## Targeted proteomics time course of Arabidopsis thaliana seedlings after flg22 treatment

Ten-day-old Arabidopsis thaliana Col-0 seedlings grown in liquid culture were treated with 1 µM flg22 and harvested after 1, 3 and 16 hours, alongside untreated controls. Flg22 is a 22-amino-acid peptide from bacterial flagellin that is recognised by the FLS2 receptor and triggers pattern-triggered immunity. A preselected panel of proteins was quantified by parallel reaction monitoring, a targeted mass spectrometry method, so the list covers chosen proteins rather than the whole proteome.

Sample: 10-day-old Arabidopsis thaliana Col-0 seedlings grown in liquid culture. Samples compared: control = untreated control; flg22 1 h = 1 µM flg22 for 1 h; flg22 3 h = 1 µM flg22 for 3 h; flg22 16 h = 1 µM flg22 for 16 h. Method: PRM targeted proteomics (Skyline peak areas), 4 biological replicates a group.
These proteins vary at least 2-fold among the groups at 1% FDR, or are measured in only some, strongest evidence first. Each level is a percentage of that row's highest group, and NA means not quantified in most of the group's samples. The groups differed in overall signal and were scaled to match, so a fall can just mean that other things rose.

gene name	protein id	protein	control	flg22 1 h	flg22 3 h	flg22 16 h
CYP83B1	O65782	Cytochrome P450 83B1	21	33	84	100
PAL1	P35510	Phenylalanine ammonia-lyase 1	22	25	71	100
TSB1	P14671	Tryptophan synthase beta chain 1, chloroplastic	17	18	22	100
SOT16	Q9C9D0	Cytosolic sulfotransferase 16	26	35	66	100
TSA1	Q42529	Tryptophan synthase alpha chain, chloroplastic	30	32	46	100
PAT1	Q02166	Anthranilate phosphoribosyltransferase, chloroplastic	33	37	34	100
IGPS	P49572	Indole-3-glycerol phosphate synthase, chloroplastic	39	43	61	100
CYP73A5	P92994	Trans-cinnamate 4-monooxygenase	36	40	48	100
4CL1	Q42524	4-coumarate--CoA ligase 1	43	40	63	100
UGT74B1	O48676	UDP-glycosyltransferase 74B1	45	51	64	100
SKP1A	Q39255	SKP1-like protein 1A	100	81	85	45
NADP-ME2	Q9LYG3	NADP-dependent malic enzyme 2	49	57	73	100
GGP1	Q9M0A7	Gamma-glutamyl peptidase 1	41	61	97	100
At5g11770	Q42577	NADH dehydrogenase [ubiquinone] iron-sulfur protein 7, mitochondrial	100	87	95	46

The proteins that rise most, mainly by 16 hours, are enzymes of tryptophan biosynthesis (TSA1, TSB1, PAT1, IGPS), indole glucosinolate synthesis (CYP83B1, SOT16, UGT74B1, GGP1) and the core phenylpropanoid pathway (PAL1, CYP73A5, 4CL1). This fits a shift toward defence-related secondary metabolism several hours after immune activation. Overall signal was lower in the 16-hour samples, so the modest drops of SKP1A and a mitochondrial complex I subunit at that time should be read with caution.